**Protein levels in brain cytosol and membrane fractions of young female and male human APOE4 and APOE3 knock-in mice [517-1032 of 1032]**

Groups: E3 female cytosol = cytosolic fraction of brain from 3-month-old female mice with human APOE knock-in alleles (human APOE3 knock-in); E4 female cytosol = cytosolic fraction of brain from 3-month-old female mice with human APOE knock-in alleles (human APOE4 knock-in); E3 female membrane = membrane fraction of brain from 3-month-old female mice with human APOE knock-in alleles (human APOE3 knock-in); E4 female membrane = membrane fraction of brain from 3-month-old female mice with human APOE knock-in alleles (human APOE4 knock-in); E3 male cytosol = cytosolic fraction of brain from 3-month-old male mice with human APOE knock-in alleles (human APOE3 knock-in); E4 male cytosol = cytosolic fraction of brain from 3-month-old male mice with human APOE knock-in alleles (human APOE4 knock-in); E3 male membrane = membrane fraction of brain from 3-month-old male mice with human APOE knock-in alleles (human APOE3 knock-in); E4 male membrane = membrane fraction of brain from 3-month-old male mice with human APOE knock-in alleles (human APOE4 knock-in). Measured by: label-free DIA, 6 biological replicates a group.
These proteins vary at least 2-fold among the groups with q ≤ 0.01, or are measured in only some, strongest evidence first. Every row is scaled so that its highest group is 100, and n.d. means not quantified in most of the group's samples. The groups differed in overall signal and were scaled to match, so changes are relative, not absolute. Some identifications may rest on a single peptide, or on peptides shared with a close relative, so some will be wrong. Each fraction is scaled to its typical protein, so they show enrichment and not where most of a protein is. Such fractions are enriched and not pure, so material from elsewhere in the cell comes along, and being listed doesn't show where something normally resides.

symbol,E3 female cytosol,E4 female cytosol,E3 female membrane,E4 female membrane,E3 male cytosol,E4 male cytosol,E3 male membrane,E4 male membrane
Alg2,68,61,100,98,34,31,95,94
Rrbp1,19,14,96,100,24,24,63,62
Ezr,96,100,19,19,45,45,18,17
Prune1,80,78,26,26,99,100,17,18
Ap1g1,94,100,41,43,88,91,24,25
Atp2a2,38,34,99,100,30,25,95,94
Ppme1,68,75,25,25,100,95,26,27
Pspc1,36,32,100,97,32,35,97,92
Tiprl,83,100,26,28,71,70,35,34
Cab39,80,88,48,48,94,100,34,35
Pgm1,88,97,21,22,92,100,32,36
Ywhab,65,71,25,26,91,100,35,35
Ap1m1,96,100,41,44,93,94,38,37
Cul3,79,84,35,38,100,100,34,35
Slc6a17,47,41,88,90,29,27,100,98
Snx12,85,86,38,36,94,100,37,35
Hnrnpm,32,31,100,100,21,23,88,82
Psmb3,93,100,21,21,68,71,28,28
Faah,54,46,63,64,18,19,100,94
Fus,24,26,100,86,33,35,79,76
Pdha1,46,39,93,93,34,32,96,100
Tiam2,46,49,36,41,100,100,23,20
Ran,91,96,24,24,100,98,32,33
Enpp6,27,33,100,89,25,29,80,73
Rab8a,28,26,100,100,28,30,51,55
Wars1,94,100,33,34,91,93,27,27
Endod1,38,31,100,96,38,37,72,74
Rph3a,31,24,79,81,31,29,98,100
Comt,91,100,59,61,94,95,28,30
Abi1,40,37,98,100,37,36,84,87
Dgki,19,17,83,82,37,32,100,97
Cul5,80,83,31,33,97,100,20,20
Nedd4l,25,24,96,100,34,31,75,72
Septin7,39,38,100,100,37,34,76,80
Rps8,43,43,100,91,34,37,37,39
Hnrnpul2,34,36,100,89,28,30,92,89
Exoc7,50,55,100,100,19,23,85,86
Stxbp1,37,29,99,100,31,29,83,83
Pgrmc2,39,34,88,86,32,28,100,99
Nudt21,30,31,98,93,25,24,95,100
Slc17a7,27,25,90,100,20,20,70,68
Gcn1,29,31,99,100,26,27,8,6
Msn,25,24,100,91,24,25,14,13
Rab2a,51,44,98,100,40,37,91,97
Csnk2a1,43,45,98,100,39,37,31,31
Kif2a,50,47,100,96,44,39,91,92
Eef1d,79,78,38,40,98,100,35,37
Tom1,88,90,43,45,100,90,34,34
Arpc5,74,86,36,39,100,100,32,33
Trim9,28,26,99,100,25,20,45,45
Ppp1r7,76,81,38,37,93,100,19,18
Dnaja2,46,43,57,58,34,33,100,97
Map1lc3a,36,33,20,21,70,73,100,100
Cbr2,19,22,8,10,100,88,18,11
Pex5l,34,29,100,98,35,35,94,90
Tmem33,24,19,72,65,16,14,100,95
Ehd1,26,26,100,100,37,38,47,47
Timm13,43,43,49,67,15,17,100,74
Pin1,95,100,33,35,68,69,35,38
Ipo9,100,87,34,37,77,79,28,29
Acat1,44,42,100,97,32,34,71,70
Hspa1l,16,15,80,84,96,100,72,69
Atp6v0a1,41,36,86,89,28,25,97,100
Slc2a13,40,32,75,76,40,36,96,100
Chmp4b,30,26,100,97,23,30,100,88
Ubqln2,95,89,30,31,99,100,51,53
Ahsa1,93,91,35,39,100,97,34,34
Lamp1,34,25,79,81,27,27,100,95
Pcmt1,93,98,44,47,98,100,36,37
Ppp3cb,31,31,33,34,99,100,13,14
Arhgap32,19,16,98,98,55,50,100,97
Hnrnpll,82,82,67,64,100,100,28,26
Cdipt,32,29,95,100,26,28,84,85
Atp6v0d1,37,28,100,100,30,25,73,75
Mapk3,90,95,37,36,96,100,36,37
Dpysl5,98,100,23,24,93,95,33,37
Ermn,47,42,90,92,36,37,100,100
Vapa,39,34,100,96,41,36,88,90
Rab12,28,29,100,100,53,47,67,69
Snx2,82,89,30,33,100,99,36,37
Tf,74,58,34,34,100,90,29,29
Nipsnap2,35,34,98,100,39,38,88,89
Mpp2,71,64,80,81,35,34,100,99
Sec22b,35,29,96,100,31,28,72,72
Sort1,37,33,100,99,28,28,64,65
Aspa,81,83,42,39,94,100,38,36
Ube2k,94,96,26,29,98,100,47,45
Kiaa0513,76,86,48,48,100,95,26,23
Pcyox1,27,25,100,95,43,40,61,67
Ptbp1,32,27,97,95,17,18,100,94
Gmfb,64,62,21,20,99,100,23,22
Kpna6,52,56,99,100,71,74,22,23
Atp6v0c,46,39,90,100,31,28,71,71
Cnrip1,86,97,43,40,99,100,37,39
Set,95,100,26,25,82,87,34,32
Acadvl,28,26,95,100,25,26,68,67
Fscn1,78,94,21,21,100,92,23,23
Appl1,71,69,38,40,100,92,29,26
Anp32a,72,74,31,29,99,100,26,28
Rab11fip5,22,20,97,100,35,37,61,64
Gdpd1,32,28,100,91,24,22,68,67
Agpat1,24,20,95,100,23,21,67,69
Ewsr1,22,25,65,62,45,48,99,100
Dlg2,39,39,99,100,52,51,100,93
Arf5,95,100,15,15,33,30,13,14
Oxr1,90,87,31,31,100,95,42,42
Aldh7a1,93,97,31,35,99,100,41,42
Mthfd1l,38,38,78,78,41,43,100,98
Septin5,53,54,97,100,29,26,93,91
Gna11,37,22,69,68,10,9,100,97
Tmem163,29,23,100,98,25,20,73,71
Marcks,19,12,57,54,41,45,100,95
Ddah2,94,82,33,35,96,100,37,36
Tsfm,41,36,99,100,43,44,95,94
Actr3,100,100,44,47,89,88,44,45
Myl12b,53,47,96,100,36,36,95,98
Stx16,33,30,94,100,19,21,54,55
Eef1g,87,90,45,45,95,100,44,45
Gnl1,97,100,53,52,90,90,15,18
Tagln3,64,68,33,37,57,55,95,100
Tmod2,36,31,99,99,39,36,100,99
Fam241b,50,43,94,100,37,34,98,89
Rpl5,34,38,94,100,69,71,25,26
Nptxr,32,35,57,60,34,31,100,96
Arl8a,43,46,97,100,40,40,99,96
Tmx2,58,50,100,99,39,38,89,94
Pgrmc1,38,33,99,100,38,38,83,81
Hpcal4,36,35,82,79,36,33,100,95
Lnpk,46,35,95,100,41,36,82,88
Gnal,49,49,87,85,26,23,97,100
Ap3d1,100,100,50,49,93,96,43,44
Hmox2,43,38,49,50,17,16,99,100
Rock2,89,92,51,54,100,95,42,43
Tubal3,82,100,32,36,86,83,20,19
Huwe1,100,97,31,37,81,85,17,15
Hacd3,55,43,100,97,31,27,80,83
Klc1,100,98,46,51,87,91,36,34
Vapb,58,53,71,70,37,34,99,100
Strap,73,76,26,25,99,100,29,25
Eif4a2,52,56,38,37,100,98,15,15
Fth1,62,61,33,30,86,100,25,25
Hnrnpu,44,47,100,86,38,40,84,80
Clint1,100,90,45,45,83,80,35,35
Tnpo2,95,83,27,31,99,100,54,43
Numbl,46,39,100,98,57,46,95,100
Snap91,82,83,42,43,95,100,34,34
Dld,38,39,87,87,42,44,100,100
Psmd5,94,93,28,28,98,100,23,24
Psmd1,95,100,40,42,92,95,33,32
Diras1,90,95,31,30,98,100,42,43
Ppp3ca,79,83,45,47,97,100,41,40
Gpx4,46,47,100,98,26,27,88,86
Cdc42bpa,41,40,50,51,33,30,97,100
Rab3c,43,39,95,97,40,39,98,100
Hspa9,47,47,100,100,45,47,95,89
Gprin1,22,17,97,100,33,35,73,75
Rab3b,9,9,14,14,8,6,98,100
Pacs2,93,97,84,84,100,92,41,37
Mapre2,88,85,34,34,93,100,50,51
Ppp2r1a,86,100,42,42,77,84,41,39
Actbl2,100,94,13,12,77,67,35,40
Syt5,15,14,94,100,21,15,34,37
Eif4a1,96,100,14,15,38,38,38,37
Pfn2,59,66,28,31,100,93,15,15
Acadl,94,100,43,44,96,100,49,49
Ctsd,61,62,30,29,96,100,25,25
Arhgap44,39,34,70,70,24,25,100,95
Rab1a,56,55,96,100,39,38,93,93
Inpp5f,87,81,29,31,92,100,12,15
Atxn10,63,67,29,29,91,100,20,22
Cpne6,25,20,97,100,23,21,44,42
Iars2,53,58,96,100,37,38,88,86
Actn4,29,26,100,100,42,35,85,87
Mapk1,91,100,43,43,96,92,47,47
Eif3l,82,87,48,48,99,100,29,31
Xpo1,79,87,28,27,100,98,45,47
Myh9,54,54,100,100,32,26,82,80
Camk1d,77,87,57,55,97,100,39,39
Pde2a,44,38,100,97,46,44,99,94
Cnn3,43,41,26,27,100,88,31,26
Ndrg4,82,89,44,48,95,100,31,36
Dnpep,85,89,64,62,95,100,43,42
Dbn1,57,55,86,88,36,30,98,100
Ppp2r2a,69,73,44,43,100,99,44,43
Ap1s1,79,74,41,43,96,100,27,32
Hnrnph1,24,25,87,72,23,21,100,97
Gsk3a,73,72,51,55,96,100,44,43
Git1,32,33,98,100,43,41,82,83
Tom1l2,84,81,42,44,98,100,46,48
Lxn,92,100,24,26,88,88,24,26
Lrpprc,34,34,99,100,31,30,66,61
Stam,92,90,36,39,100,99,65,69
Hook3,100,87,37,38,95,97,37,35
Ppp1cb,78,87,58,54,100,95,42,41
Arf3,84,100,38,38,71,67,27,27
Scai,34,38,93,100,45,46,66,66
Lrp1,35,31,96,100,34,35,90,90
Tbc1d24,76,81,43,40,100,100,49,50
Ubr4,93,100,35,35,70,69,56,57
Hnrnph2,45,45,73,69,35,38,96,100
Mpp1,97,100,57,58,68,73,29,30
Cyfip1,66,65,99,100,39,42,89,92
Smap1,91,96,36,37,100,99,34,37
Tprg1l,58,56,63,60,38,34,93,100
Pdcd6,48,48,100,100,40,39,82,80
Cdk5,76,79,35,35,97,100,29,31
Bag5,58,57,98,98,50,51,98,100
Necab2,82,87,50,52,100,98,38,41
Snrpd1,51,47,92,100,17,20,47,45
Tuba4a,89,100,46,46,47,50,51,49
Pmpca,48,49,53,56,40,43,97,100
Dctn4,39,39,26,27,98,100,23,24
Fxr1,22,22,100,98,23,23,30,31
Ryr2,50,51,57,59,38,34,97,100
S100a1,100,78,23,23,52,62,36,33
Mccc1,42,42,100,100,38,42,48,48
Ap3b2,90,91,45,47,100,98,60,62
Septin8,38,29,98,100,18,15,84,82
Scamp1,47,44,100,93,37,32,92,94
Pip4k2a,90,100,25,29,90,97,44,39
Ak3,78,78,40,43,96,100,53,51
Epn1,100,97,28,30,72,71,35,34
Ank1,48,38,100,98,29,27,99,96
Tpm4,62,68,81,83,36,36,95,100
Rab3gap2,83,83,77,82,95,100,44,45
Inf2,100,91,50,50,91,90,42,37
Septin2,82,88,97,100,38,39,84,83
Hadh,86,98,57,58,100,100,45,43
Cnpy2,100,97,52,50,78,75,48,48
Sacm1l,46,43,98,99,52,46,98,100
Arf4,91,100,39,35,58,62,76,75
Map4,47,45,86,91,47,49,100,97
Wipi2,68,75,46,49,100,100,42,46
Rac1,47,46,100,92,49,53,92,91
Twf2,59,64,46,47,100,90,48,50
Cpsf6,39,49,77,65,25,30,100,95
Tcp1,77,82,50,51,100,97,49,49
Rab10,53,51,99,99,46,44,97,100
Uso1,54,59,21,22,100,100,38,39
Nckap1,60,57,95,100,50,48,97,98
Usp24,93,100,20,18,77,78,67,77
Sh3d21,97,100,72,56,24,20,62,73
Ppa2,97,100,62,63,93,95,48,47
Hnrnpk,51,52,94,90,47,47,100,97
Cap2,88,90,50,54,100,91,43,42
Tubb1,93,100,15,16,19,18,27,27
Ngef,46,49,95,100,63,59,96,89
Dnm1l,82,85,40,41,95,100,43,43
Acot13,70,69,46,46,46,53,100,97
Tuba3a,75,75,100,95,20,20,75,77
Thop1,77,84,21,20,94,100,30,31
Uggt1,74,73,33,34,21,19,100,100
Fahd1,79,100,63,64,56,58,30,33
Wasl,45,48,34,34,100,93,37,38
Cdc37,84,94,47,50,100,95,44,47
Ppp1cc,27,28,62,55,25,25,100,94
Cyfip2,60,59,100,99,50,46,100,98
Dlg1,55,54,99,100,51,48,89,89
Map2k2,100,98,44,58,63,65,16,16
Pabpc1,100,100,68,64,88,88,49,50
Sh3gl2,100,100,54,61,81,86,37,36
Hnrnpd,43,46,94,86,48,50,100,95
Acad9,64,66,97,100,29,29,68,69
Aldh4a1,64,74,56,57,100,100,48,49
Phf24,89,91,55,55,92,100,48,48
Eif3a,98,100,31,28,52,56,36,35
Eif4h,96,100,41,38,90,80,31,34
Cs,36,35,92,93,49,49,100,100
Rps21,71,67,100,97,62,63,24,37
Cdc42,60,49,100,99,39,36,83,77
Lin7a,57,51,76,75,41,40,100,99
Puf60,32,32,97,86,76,79,100,87
Itsn1,63,63,84,88,45,42,100,96
Ppp1r1b,43,38,20,24,95,100,23,24
Denr,58,60,15,16,95,100,32,21
Htra2,46,46,91,94,48,45,97,100
Sarnp,32,24,97,100,89,90,38,40
Gsn,42,42,76,71,44,43,100,95
Eif3d,94,100,47,47,97,92,52,53
Sec23a,90,97,66,60,98,100,36,39
Rpl21,90,100,56,53,89,84,37,38
Eif4b,89,100,36,35,96,97,49,49
U2af2,55,57,100,91,42,42,81,84
Hspd1,44,40,98,100,47,49,59,60
Hnrnpdl,21,20,100,91,18,19,38,35
Snd1,54,52,98,100,44,44,82,86
Dmtn,38,37,94,100,53,58,71,66
Hspa2,73,74,43,46,43,44,99,100
Hdgf,81,92,83,76,95,100,23,23
Ppia,91,100,50,48,74,75,43,40
Relch,100,100,36,40,53,53,31,32
Septin9,45,44,97,100,52,47,83,84
Fhl1,84,90,45,42,90,100,60,66
Cplx1,89,97,22,15,84,100,54,46
Dbt,42,42,93,92,53,50,100,100
Naxd,96,100,58,58,98,100,49,49
Hsp90b1,92,92,42,46,100,98,39,38
Homer3,38,46,100,93,48,45,84,81
Cap1,97,100,49,52,92,90,55,55
Tnr,43,49,100,91,42,45,75,74
Atp6v1b1,54,54,47,47,17,16,100,92
Vac14,63,54,65,69,35,36,96,100
Syn3,55,60,58,59,47,45,98,100
Rbm3,35,40,100,96,38,44,83,89
Ddx39b,93,100,71,62,95,97,49,49
Idh2,81,89,46,49,96,100,69,69
Ncl,100,100,46,42,67,69,40,41
Prkar1a,59,50,97,100,46,42,96,97
Cct2,70,74,47,49,96,100,44,45
Ipo5,100,100,36,39,65,66,53,53
Clasp2,63,61,92,93,37,36,99,100
Exoc4,40,41,77,80,45,50,99,100
Yars1,68,70,35,37,99,100,29,30
Cst3,100,99,32,36,89,96,27,28
Lonp1,50,50,95,100,51,50,85,81
Mccc2,54,58,95,94,41,47,100,96
Btf3l4,99,93,41,42,87,100,61,62
Cdv3,79,83,21,19,100,98,46,53
Smap2,97,100,21,22,31,31,22,22
Ptbp2,54,59,96,91,43,45,98,100
Tubb4b,60,71,42,50,100,74,35,37
Slc17a6,48,41,65,74,27,23,86,100
Grpel1,49,44,100,89,34,40,93,85
Tpp2,85,88,43,44,100,94,52,52
Amph,100,96,54,59,99,96,50,53
Cfl2,76,81,38,39,91,100,46,40
Ndrg3,65,61,99,100,51,48,93,96
Actr3b,96,100,38,41,92,84,36,35
Rhoa,31,31,77,70,41,43,99,100
Eif4e,97,90,52,44,100,95,48,50
Hebp1,92,93,34,33,100,94,51,44
Aldh6a1,70,73,50,55,93,100,44,46
Amer2,57,54,41,38,78,74,80,100
Prpf19,44,48,100,92,57,56,99,98
Kpnb1,94,100,50,50,76,78,39,39
Btf3,94,100,46,46,81,91,32,31
Kpna4,66,75,31,28,93,100,42,45
Nmt1,100,94,39,37,96,97,39,40
Eif2s1,66,66,70,64,98,100,48,46
Arhgef2,57,55,92,93,46,41,100,95
Scamp3,58,50,95,100,47,40,90,89
Mboat7,44,40,96,97,35,34,85,100
Camk4,94,100,44,45,78,77,55,54
Ncan,68,74,47,45,93,100,42,40
Iqsec3,53,42,100,100,40,40,95,93
Vps13c,21,17,100,99,12,12,21,21
Snx3,65,59,66,68,96,100,36,36
Syp,41,32,91,100,40,40,67,64
Map2k4,76,79,25,27,99,100,39,39
Ywhah,54,68,29,33,94,100,32,32
Syngr3,60,48,98,99,31,30,100,96
Ddx19a,92,100,37,42,66,63,29,29
Septin3,59,49,82,85,37,38,100,97
Cct7,69,75,43,46,98,100,48,49
Rab6b,81,92,51,54,100,93,48,47
Fbxl16,100,89,44,47,81,80,48,49
Atp6v1f,50,42,100,98,46,41,77,74
Arfgap1,53,53,59,61,52,47,99,100
Srrm2,29,35,92,84,100,94,86,76
Ppp2r5b,92,100,40,47,92,92,48,50
Nf1,38,35,59,59,94,100,44,43
Alyref,46,46,99,100,47,50,76,76
Prdx5,84,92,54,54,94,100,39,38
Zc2hc1a,88,89,55,57,93,100,46,50
Gaa,94,100,50,49,83,89,37,45
Flna,44,42,67,67,53,56,100,94
Ube2o,37,40,33,37,99,100,34,37
Rpl10,81,100,64,59,43,43,45,42
Ndrg2,83,88,50,53,100,100,45,44
Pef1,59,58,100,99,48,44,76,81
Tubb3,86,100,57,53,82,89,47,49
Cct4,98,94,73,72,96,100,48,48
Nsf,62,57,95,100,50,53,74,73
Abhd11,67,71,67,68,95,100,53,50
Nap1l4,62,68,40,38,99,100,37,35
Septin6,36,37,91,100,48,43,75,71
Nfs1,44,43,100,100,60,62,96,92
Coro2b,40,37,90,86,32,30,100,98
Bag6,87,85,66,78,99,100,44,46
Stk39,88,83,70,74,96,100,37,36
Brsk1,47,44,95,100,41,39,72,71
Synj1,93,100,34,32,51,50,37,39
Purb,80,100,51,41,94,98,45,45
Mtcl3,39,36,69,74,32,32,100,100
Sh3bgrl3,73,100,39,48,74,84,35,33
Pcbp1,93,99,58,56,100,100,48,47
Usp7,100,100,27,27,47,48,41,44
Elavl4,87,74,95,93,45,45,100,99
Eif3f,94,100,33,32,90,89,88,84
Prkar1b,61,63,78,81,39,35,100,95
Dnm3,58,57,43,45,40,39,96,100
C1qa,88,100,70,66,30,45,63,61
Capns1,92,100,63,65,87,92,41,43
Coro1a,68,75,45,42,74,74,96,100
Kif1a,81,82,47,48,95,100,46,44
Rab21,52,47,100,96,52,53,73,75
Myo5a,44,42,97,99,58,59,100,98
Ap2s1,32,29,89,96,89,100,80,81
Atp6v1e1,65,63,82,80,41,48,100,97
Clu,50,39,97,100,45,41,84,71
Agap2,40,36,90,97,73,67,100,100
Ruvbl2,31,30,39,41,38,39,97,100
Btbd8,51,53,92,100,36,30,86,82
Celf2,48,45,100,95,56,60,65,64
Tubb4a,74,80,64,65,100,100,48,49
Cdc42bpb,93,100,70,70,41,46,80,83
Mob4,53,42,64,82,59,56,100,100
Tmcc2,29,21,90,100,38,39,59,65
Septin11,48,52,75,74,34,33,100,100
Tubb6,99,100,27,27,32,34,37,38
Vps45,60,58,71,75,45,43,100,95
Ppp1r21,20,21,58,56,39,38,100,97
Plcl1,93,95,31,32,100,100,50,51
Dip2b,90,100,48,49,56,54,61,61
Tomm34,86,94,65,69,99,100,43,42
Rtn1,85,70,77,87,51,46,98,100
Mmut,87,100,84,88,90,90,45,45
Actr10,73,84,99,100,32,30,43,42
Klc2,76,75,48,49,100,98,59,59
Rab5c,28,28,48,47,85,84,96,100
Hcfc1,80,86,53,55,93,100,44,45
Fech,31,31,100,95,56,47,78,82
Csde1,81,80,51,48,100,99,56,57
Eif6,95,100,27,31,78,80,58,57
Tpd52,85,85,46,53,100,95,45,42
Acsl3,45,36,100,95,28,24,87,89
Ap2a2,85,86,82,85,49,43,95,100
Vps26a,62,57,58,64,100,98,39,37
Kpna1,80,93,52,60,94,100,32,30
Mtmr1,77,74,92,97,46,41,100,97
Eci2,51,49,81,80,57,60,99,100
Sucla2,44,48,93,95,61,66,100,98
Ppib,100,87,48,49,19,19,52,52
Ppp3cc,100,91,76,82,28,26,93,97
Tln1,24,24,27,26,97,100,61,63
Chl1,49,51,69,67,49,45,94,100
Epn2,80,83,73,78,48,48,100,100
Arhgef7,31,33,89,94,100,90,45,44
Rps26,40,39,65,62,49,49,100,98
Hdgfl3,100,100,29,30,18,17,26,26
Hdac2,40,45,88,86,79,81,100,100
Nova1,44,40,100,93,71,74,36,34
Ppp1r12a,53,50,96,100,16,15,56,55
Eif3i,92,93,48,51,82,78,98,100
Clptm1,76,66,100,92,49,42,74,73
Acad8,47,53,97,100,92,96,93,92
Ppfia3,60,62,79,83,52,48,100,98
Htt,76,72,23,25,100,98,26,27
Cttnbp2,56,46,68,79,67,61,97,100
Ptgr3,25,29,72,71,71,74,99,100
Calu,96,96,60,59,100,90,49,48
Ptpn23,69,72,48,52,100,100,49,53
Magi1,82,76,42,48,36,35,95,100
Tuba8,28,30,100,97,26,24,23,22
Tpm1,40,40,100,99,66,58,70,73
Gripap1,100,93,53,54,86,85,53,49
Oxsm,45,42,46,53,34,34,100,92
Vars1,100,100,46,47,72,73,64,65
Glrx5,58,50,100,93,60,64,97,90
Acot9,79,79,47,46,98,100,88,83
Ptk2b,100,94,77,76,77,80,50,49
Tpm3,95,100,85,89,46,45,96,95
Slc30a3,29,28,86,100,53,52,73,78
Ckap5,51,51,99,100,35,36,87,85
Ech1,74,78,72,76,100,94,49,56
Vps28,23,26,90,100,45,53,39,43
Ppp3r1,71,73,45,53,100,95,57,63
Sf3b4,61,73,100,95,56,48,89,93
Pdcd10,47,54,56,55,100,97,55,57
Kars1,84,82,50,50,98,100,60,60
Eif4a3,32,32,100,100,49,43,75,74
Kif5c,91,89,51,61,100,98,49,50
Dync1i2,100,92,43,44,48,46,51,51
Gucy1b1,100,90,22,23,25,26,37,37
Anxa5,88,100,55,58,79,72,46,49
Asap1,47,50,75,75,45,43,100,96
Rab5a,61,66,94,100,36,37,75,79
Osbp,67,69,84,86,52,50,96,100
Isoc2a,47,77,98,100,100,91,48,48
Phyhip,68,76,39,39,95,100,45,46
Rpl39,71,89,100,81,61,74,46,40
Snap47,28,29,52,54,98,100,44,46
Kctd8,29,26,97,100,82,82,71,80
Armc6,57,63,48,52,97,97,100,99
Plcl2,78,85,65,64,96,100,52,49
Map1b,78,70,55,57,44,42,100,100
Exoc8,34,38,93,100,39,37,63,62
Usp9x,94,100,41,41,89,90,75,73
S100b,89,86,51,46,84,100,63,54
Serpinh1,52,46,88,90,82,85,100,98
Syngr1,67,60,100,86,43,39,58,60
Cpe,100,99,58,58,69,67,44,47
Llgl1,48,46,44,41,37,36,97,100
Gatd3,76,85,100,98,52,46,88,88
Kif5b,86,91,62,63,100,94,50,49
Mink1,79,76,100,93,38,34,90,93
Mapre1,63,70,49,48,99,100,65,69
Wdfy3,91,100,38,59,48,49,52,46
Tubb5,89,100,52,49,73,77,70,73
Ubxn6,87,90,71,71,97,100,51,48
Epb41,57,44,99,95,54,51,100,96
Acadsb,96,100,57,57,82,76,31,37
Cask,65,68,98,100,51,47,68,67
Strn4,96,100,34,36,60,56,33,33
Eps15l1,62,56,100,100,55,50,79,78
Caprin1,55,54,100,91,60,62,41,40
Por,52,42,100,98,49,39,78,81
Tubg1,38,48,44,42,47,46,100,99
Gak,100,98,68,68,50,46,57,57
Arpc5l,86,77,66,72,84,100,53,48
Pck2,47,47,65,64,51,51,100,98
Dpysl4,94,100,43,45,75,79,64,68
Nol3,84,76,45,45,71,79,100,84
Rps28,58,58,66,61,49,68,100,97
Fahd2a,79,79,99,100,86,91,48,53
Arpc3,69,74,93,100,48,65,63,61